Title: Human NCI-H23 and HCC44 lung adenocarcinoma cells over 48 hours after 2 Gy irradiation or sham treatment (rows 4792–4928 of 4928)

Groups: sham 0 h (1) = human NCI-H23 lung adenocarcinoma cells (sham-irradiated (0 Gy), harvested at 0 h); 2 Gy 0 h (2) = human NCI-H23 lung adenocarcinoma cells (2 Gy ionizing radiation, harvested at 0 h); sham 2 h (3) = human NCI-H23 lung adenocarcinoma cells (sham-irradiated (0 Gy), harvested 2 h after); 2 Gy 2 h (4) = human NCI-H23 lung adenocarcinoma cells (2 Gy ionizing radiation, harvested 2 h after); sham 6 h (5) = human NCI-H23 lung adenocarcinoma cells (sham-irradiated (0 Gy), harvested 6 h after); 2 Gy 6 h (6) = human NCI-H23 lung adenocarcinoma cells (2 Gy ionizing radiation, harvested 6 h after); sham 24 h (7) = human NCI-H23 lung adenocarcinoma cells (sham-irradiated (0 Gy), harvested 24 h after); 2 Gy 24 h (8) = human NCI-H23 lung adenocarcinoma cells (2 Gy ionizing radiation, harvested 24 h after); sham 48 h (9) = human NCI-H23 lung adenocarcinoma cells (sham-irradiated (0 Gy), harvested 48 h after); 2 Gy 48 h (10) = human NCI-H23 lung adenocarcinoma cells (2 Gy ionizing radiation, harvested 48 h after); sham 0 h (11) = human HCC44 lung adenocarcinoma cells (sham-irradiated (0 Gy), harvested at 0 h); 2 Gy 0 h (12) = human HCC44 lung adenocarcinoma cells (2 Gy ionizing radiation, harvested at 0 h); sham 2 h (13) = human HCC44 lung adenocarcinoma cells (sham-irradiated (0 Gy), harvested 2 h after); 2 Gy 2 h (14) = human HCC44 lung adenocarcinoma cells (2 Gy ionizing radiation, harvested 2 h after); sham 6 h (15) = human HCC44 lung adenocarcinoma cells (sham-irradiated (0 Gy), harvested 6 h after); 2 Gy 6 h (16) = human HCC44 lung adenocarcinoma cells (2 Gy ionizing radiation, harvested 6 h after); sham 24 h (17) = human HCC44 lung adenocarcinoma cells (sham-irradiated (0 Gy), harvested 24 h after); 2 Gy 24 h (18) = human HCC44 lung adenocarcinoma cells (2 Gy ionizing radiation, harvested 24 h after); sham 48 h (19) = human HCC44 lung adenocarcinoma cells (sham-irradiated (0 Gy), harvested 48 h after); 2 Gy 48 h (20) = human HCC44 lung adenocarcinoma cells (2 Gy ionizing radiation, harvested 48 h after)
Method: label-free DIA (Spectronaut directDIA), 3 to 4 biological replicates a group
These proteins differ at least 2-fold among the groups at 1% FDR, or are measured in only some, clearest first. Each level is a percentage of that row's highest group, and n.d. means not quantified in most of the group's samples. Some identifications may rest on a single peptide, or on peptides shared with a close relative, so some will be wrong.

gene,sham 0 h (1),2 Gy 0 h (2),sham 2 h (3),2 Gy 2 h (4),sham 6 h (5),2 Gy 6 h (6),sham 24 h (7),2 Gy 24 h (8),sham 48 h (9),2 Gy 48 h (10),sham 0 h (11),2 Gy 0 h (12),sham 2 h (13),2 Gy 2 h (14),sham 6 h (15),2 Gy 6 h (16),sham 24 h (17),2 Gy 24 h (18),sham 48 h (19),2 Gy 48 h (20)
MAPRE1,68,73,94,70,76,88,85,82,86,100,49,55,61,60,60,59,79,63,76,60
TARS3,60,43,43,56,66,42,60,46,43,59,87,66,93,83,93,87,100,93,91,91
ARID4A,100,81,80,63,61,67,75,61,64,59,69,43,54,59,57,45,60,75,49,47
SLC49A4,98,100,78,76,87,87,86,86,84,74,66,60,54,60,65,65,57,52,55,50
PDK2,100,81,62,66,77,65,62,64,52,47,59,48,49,53,47,56,72,74,66,92
SERPINB8,52,61,70,83,50,68,42,65,58,72,81,100,79,73,89,76,91,55,80,54
ENOSF1,79,66,72,81,69,81,85,99,93,100,48,49,62,52,59,51,83,48,65,52
DRAM2,57,75,45,62,57,48,53,60,73,69,71,85,90,97,68,100,80,94,77,88
HSD17B8,71,72,52,59,69,56,62,68,97,79,69,57,58,64,50,66,71,76,98,100
STK32C,60,62,66,72,75,69,72,78,100,92,52,50,60,59,47,59,61,45,45,48
TMSB15A/TMSB15B/TMSB15C,70,73,69,33,64,75,100,30,21,77,n.d.,n.d.,n.d.,n.d.,n.d.,n.d.,n.d.,n.d.,n.d.,n.d.
NPTX1,75,83,84,76,83,88,100,98,81,82,47,59,79,84,66,68,76,82,97,84
BRK1,64,95,88,68,72,88,90,80,80,90,48,52,51,59,62,52,81,57,100,73
ZBTB1,92,94,93,100,76,99,78,79,71,56,58,45,74,63,70,52,52,61,48,58
BPTF,62,61,47,47,47,45,46,46,50,45,100,71,62,63,91,59,64,84,50,46
NECTIN2,56,67,51,49,55,53,56,57,65,58,55,58,43,55,53,53,63,68,100,81
SUPT7L,67,42,72,61,40,54,53,45,42,51,81,75,74,62,89,78,85,79,100,55
SMIM10L1,91,100,81,82,95,90,61,58,43,44,79,77,63,67,79,72,59,64,51,52
TRAPPC1,66,71,79,77,77,83,76,86,86,100,46,50,70,61,57,60,64,52,55,59
PCNT,59,51,56,63,50,55,48,65,53,52,71,74,100,62,69,89,65,81,51,72
RYBP,92,47,75,43,45,52,57,48,43,52,95,100,68,56,97,86,67,85,70,48
OSBPL5,88,79,60,72,80,68,67,73,60,48,100,86,77,84,85,81,67,84,83,93
ZEB1,54,67,64,49,54,57,57,56,66,63,94,77,77,94,100,94,74,90,94,81
PGM1,49,48,59,61,57,69,73,80,88,100,53,45,49,47,44,51,84,49,77,61
CEP250,70,73,86,82,71,89,92,100,85,91,59,47,44,46,44,44,49,41,44,44
ENO1,54,57,83,78,73,83,82,100,96,88,53,62,48,48,57,54,74,44,61,47
APCS,27,n.d.,29,47,n.d.,27,n.d.,22,n.d.,100,n.d.,n.d.,n.d.,41,27,36,n.d.,26,18,n.d.
AARS2,75,71,48,66,65,56,57,60,62,52,84,83,67,72,69,72,67,75,78,100
ZRANB2,70,48,83,73,65,71,100,79,79,88,43,49,71,64,75,46,68,66,64,58
ACADM,70,65,45,56,64,54,51,54,62,56,68,72,60,66,64,63,64,72,84,100
HINT1,73,82,97,91,76,96,94,100,97,95,61,53,54,58,70,61,86,61,62,41
DLST,60,63,55,45,52,49,49,45,46,51,73,72,55,66,70,65,64,65,100,70
MAEA,64,58,87,93,78,95,85,100,92,87,61,54,81,72,64,66,78,50,63,48
CERT1,85,61,81,82,67,84,82,90,100,99,58,51,56,50,52,52,84,60,73,57
MTNAP1,70,66,46,54,67,48,52,53,54,48,100,96,62,66,79,84,59,81,66,80
PPA1,62,66,83,90,68,79,87,100,96,98,54,49,53,50,52,54,86,52,68,50
ECI1,77,90,75,61,72,64,69,68,74,71,50,52,47,63,55,50,61,59,100,77
DCAF4,50,47,71,66,56,59,54,59,50,51,73,68,100,84,84,85,79,71,61,74
COPA,68,69,94,96,81,93,98,100,94,99,50,55,84,65,59,55,81,52,64,54
MFSD3,n.d.,n.d.,n.d.,n.d.,n.d.,n.d.,n.d.,n.d.,n.d.,n.d.,32,26,46,90,41,53,55,59,67,100
NAGPA,47,58,51,43,46,45,54,45,53,58,58,55,48,55,56,57,76,64,100,72
FXR1,80,74,86,89,94,82,89,95,100,89,83,99,88,83,83,86,63,77,50,63
SIRT3,100,94,61,78,86,75,68,76,78,68,53,55,52,61,49,57,53,67,66,78
SNX21,52,63,48,81,59,69,79,82,100,77,n.d.,n.d.,n.d.,n.d.,n.d.,n.d.,n.d.,n.d.,n.d.,n.d.
TBC1D22A,68,65,81,83,72,87,84,88,100,96,49,57,65,61,62,59,67,54,59,52
BCL2L2,100,77,78,61,70,57,63,56,53,47,57,66,52,62,58,46,54,62,59,64
UQCC6,91,100,70,68,65,55,69,60,84,86,52,45,42,51,50,47,53,51,83,60
SUGP2,73,61,56,69,66,45,60,55,59,50,79,91,70,72,73,65,72,100,75,88
RGS19,42,73,61,57,77,60,67,61,49,53,100,92,63,78,72,72,75,84,61,61
FBXL19,83,87,78,100,85,91,86,90,76,98,69,n.d.,73,66,59,44,57,62,55,72
TMEM242,54,65,48,61,48,57,51,51,57,44,100,75,85,83,94,96,80,83,87,67
CASP2,79,65,100,88,90,99,77,82,52,45,66,72,56,67,67,61,92,65,52,51
AGAP1,71,82,64,74,90,90,86,86,89,100,57,63,52,59,52,56,50,59,49,56
PPFIA3,46,72,56,48,n.d.,n.d.,55,64,96,100,n.d.,n.d.,n.d.,n.d.,n.d.,n.d.,n.d.,n.d.,n.d.,n.d.
ZMYM3,100,85,82,87,79,76,99,100,87,78,61,47,50,62,56,49,58,71,56,62
GPHN,61,59,88,73,61,84,79,81,81,100,54,60,52,61,64,53,69,47,65,44
TMEM109,60,67,67,51,57,55,58,46,55,60,84,78,59,76,75,74,73,69,100,75
CDC5L,100,70,73,69,69,65,79,69,54,50,72,73,55,60,71,57,66,79,60,61
GRK6,93,92,73,79,88,77,86,96,100,88,53,62,54,64,44,55,54,54,53,71
TIMM8A,85,98,100,78,81,93,92,77,77,82,57,73,58,69,68,55,61,46,78,65
IL6ST,77,100,71,65,79,75,77,68,53,54,62,62,48,58,65,65,57,62,62,56
FIGNL1,51,52,70,85,72,71,72,81,65,69,44,77,89,100,68,82,60,45,50,44
FGFR1OP2,57,71,76,62,53,62,57,46,63,81,81,69,67,83,73,70,71,78,100,74
FAM174A,44,75,56,57,69,66,60,50,67,55,90,79,63,80,72,76,85,74,100,82
RNF167,100,99,82,72,71,71,59,57,46,49,97,96,67,82,89,93,90,92,92,86
PSMD4,61,58,96,77,68,100,86,96,88,99,51,59,65,71,65,60,83,52,69,43
SLC38A5,n.d.,n.d.,n.d.,n.d.,n.d.,n.d.,n.d.,n.d.,n.d.,n.d.,98,96,79,91,100,91,81,87,88,86
HLA-C,66,47,48,53,48,57,56,54,45,63,76,82,53,70,61,70,58,72,91,100
KIF18A,51,54,69,76,76,74,60,100,48,56,64,59,65,67,53,82,55,81,43,54
CAPN7,62,60,77,82,73,75,92,100,86,77,52,47,75,65,65,69,83,72,66,87
ZDHHC3,55,61,52,63,56,62,51,50,55,50,84,65,85,80,76,79,88,100,80,94
SQLE,65,65,58,68,65,53,44,51,54,54,100,62,87,89,81,84,65,71,74,76
ITPA,43,43,53,64,44,51,61,64,69,63,70,72,62,62,80,75,100,65,82,57
RABIF,76,75,100,94,91,98,91,89,67,73,63,60,62,60,66,63,69,48,60,54
DONSON,63,57,65,66,67,79,63,69,58,56,64,59,72,76,57,100,55,67,45,51
CMPK1,63,70,80,80,71,72,80,90,94,100,55,47,53,57,62,59,87,52,69,49
PLEKHA6,n.d.,n.d.,67,n.d.,n.d.,n.d.,52,n.d.,67,77,25,n.d.,67,71,n.d.,51,56,76,100,61
CELF1,100,78,62,64,68,69,64,58,46,48,79,81,81,82,76,73,65,75,57,67
MIER1,88,82,94,77,68,73,100,90,94,99,56,52,57,62,49,62,76,74,93,66
PKP4,64,71,53,66,77,59,49,56,64,44,86,98,73,72,72,83,77,95,84,100
EVI2B,n.d.,n.d.,n.d.,n.d.,n.d.,n.d.,n.d.,n.d.,n.d.,n.d.,79,63,45,52,63,49,76,75,100,96
TMEM123,59,73,60,51,44,56,53,48,45,50,78,59,60,80,70,72,89,100,99,82
PRR14L,62,56,67,66,55,67,66,76,78,69,79,45,85,80,76,79,89,70,94,100
MED29,66,71,82,53,58,69,71,62,59,60,52,46,55,66,59,62,71,63,100,72
PRPF8,100,59,64,64,68,61,86,74,71,59,53,64,46,50,58,50,55,67,45,50
CPT1B,100,77,58,67,73,69,54,62,93,94,58,61,72,56,46,67,47,58,58,73
PRPSAP2,48,46,57,69,52,62,57,61,66,67,70,62,95,68,78,76,100,59,71,57
COIL,71,69,74,86,95,82,90,87,100,81,47,50,69,72,80,68,77,91,89,82
SPAG9,58,58,77,70,60,85,73,79,89,100,50,49,48,52,59,51,76,51,68,49
FUBP1,84,81,100,59,76,67,76,54,46,52,88,85,64,88,98,87,73,75,89,67
ANK2,73,68,57,64,68,70,67,81,96,100,70,83,58,62,47,60,59,57,65,63
SEC24A,49,46,56,63,57,55,54,54,56,62,60,70,100,74,76,76,71,73,61,69
SETD9,100,93,63,81,96,70,74,82,78,47,68,65,72,77,52,56,68,67,61,72
NBN,100,78,70,61,74,67,91,76,92,67,71,59,49,61,65,50,54,66,64,65
SATB1,45,49,n.d.,n.d.,n.d.,n.d.,n.d.,n.d.,n.d.,n.d.,n.d.,n.d.,48,n.d.,n.d.,n.d.,100,57,n.d.,n.d.
TAOK2,100,100,76,98,96,85,85,81,73,58,87,69,76,67,73,86,54,68,49,71
MAPKAPK2,48,49,56,68,60,63,58,70,70,89,71,66,74,62,71,77,100,64,68,62
USP33,99,100,74,90,84,76,66,73,47,49,80,66,88,79,77,82,67,69,61,72
RGS20,90,99,86,98,100,100,88,88,77,72,86,89,69,80,98,83,69,81,50,53
CFL1,67,79,84,75,72,88,86,88,97,100,63,65,50,53,66,60,69,59,71,55
PTPN13,69,79,66,82,93,77,80,86,78,85,50,49,57,60,55,66,64,67,80,100
KPNA7,79,75,85,85,78,100,88,91,48,64,75,65,60,54,78,69,51,64,46,51
ENO2,69,65,81,82,68,84,82,95,100,97,48,60,51,59,57,61,68,47,56,53
EDEM2,62,71,48,68,62,66,63,64,61,53,89,79,82,83,77,93,80,90,100,80
CCL20,80,100,74,76,60,55,53,45,42,39,n.d.,n.d.,n.d.,n.d.,n.d.,n.d.,n.d.,n.d.,n.d.,n.d.
RPS15,60,56,60,74,60,47,51,52,49,61,91,88,100,93,96,90,64,81,71,68
C1orf43,65,66,63,53,51,47,60,53,68,62,62,66,54,62,55,56,70,68,100,83
PDE4DIP,60,51,76,68,58,69,69,79,86,82,54,49,100,72,75,71,69,51,53,48
FHDC1,19,22,n.d.,n.d.,17,41,13,63,62,100,n.d.,n.d.,37,n.d.,41,55,35,24,25,44
PRKCSH,60,73,60,54,57,57,55,47,57,62,74,74,68,75,73,68,77,83,100,81
ALDOA,48,57,54,47,51,47,50,47,50,48,63,60,47,65,61,58,60,57,100,73
SPPL2A,84,100,83,73,72,75,70,58,47,50,92,90,69,78,74,68,68,61,67,54
NSD1,76,84,76,69,71,64,83,100,80,94,49,65,65,64,58,52,70,71,62,65
ARCN1,50,47,73,78,56,69,69,77,67,79,71,75,100,74,91,78,99,71,82,62
TICRR,94,86,87,76,97,84,85,100,77,98,62,65,55,65,47,75,59,74,65,61
SH3GLB2,57,78,66,54,63,69,77,73,87,82,59,61,49,65,66,59,85,64,100,69
LYRM4,90,100,74,70,86,72,70,74,72,76,54,61,48,59,60,55,60,72,82,62
GGCT,56,60,83,75,66,86,79,92,100,97,55,65,50,51,66,55,86,54,72,57
COPB2,62,64,96,81,67,87,91,93,87,96,48,51,85,71,65,67,100,70,81,60
NSRP1,61,56,100,61,75,85,81,81,84,87,54,50,83,82,80,73,81,70,74,65
NIBAN1,94,100,66,74,86,77,75,76,68,68,76,81,52,53,n.d.,64,60,50,61,63
SYNCRIP,81,61,58,58,66,59,57,53,50,49,87,100,90,83,82,84,77,87,63,74
SCAMP4,87,100,76,93,89,79,83,81,97,70,67,49,64,82,57,68,64,69,49,77
PPP4R3A,53,49,73,91,66,82,86,98,96,97,61,54,99,90,79,85,100,69,78,53
DTNB,82,83,67,72,81,71,73,88,100,90,50,52,57,49,52,60,59,60,67,79
DHRS2,87,100,53,70,55,65,56,30,28,76,n.d.,n.d.,n.d.,n.d.,n.d.,n.d.,n.d.,n.d.,n.d.,n.d.
CBR4,70,67,53,62,69,50,55,60,88,64,73,70,71,67,59,61,73,76,89,100
PITX1,n.d.,n.d.,n.d.,n.d.,n.d.,68,n.d.,n.d.,n.d.,n.d.,78,77,77,68,95,98,95,82,100,97
AURKC,85,n.d.,81,83,100,83,100,81,72,64,68,96,76,69,n.d.,57,n.d.,n.d.,41,n.d.
FHAD1,40,61,72,n.d.,39,74,n.d.,52,43,70,91,n.d.,63,66,n.d.,61,61,52,100,91
ATP11B,79,n.d.,19,65,n.d.,n.d.,n.d.,100,99,n.d.,36,33,31,32,29,32,36,34,32,38
ADAM8,n.d.,n.d.,n.d.,n.d.,n.d.,n.d.,n.d.,n.d.,n.d.,n.d.,100,75,88,88,69,80,45,61,57,75
KSR1,n.d.,n.d.,n.d.,n.d.,n.d.,n.d.,n.d.,n.d.,n.d.,n.d.,100,72,82,69,81,73,73,74,72,82
TLR2,n.d.,n.d.,n.d.,n.d.,n.d.,n.d.,n.d.,n.d.,n.d.,n.d.,76,n.d.,100,n.d.,70,67,67,77,67,70
HILPDA,83,73,66,69,77,72,63,70,100,89,n.d.,n.d.,n.d.,54,n.d.,n.d.,n.d.,n.d.,n.d.,n.d.
PEG10,89,82,84,93,64,85,100,94,80,70,n.d.,n.d.,n.d.,n.d.,n.d.,n.d.,n.d.,n.d.,n.d.,n.d.
ENG,n.d.,n.d.,n.d.,n.d.,n.d.,n.d.,n.d.,n.d.,n.d.,n.d.,86,80,72,83,84,82,82,84,100,87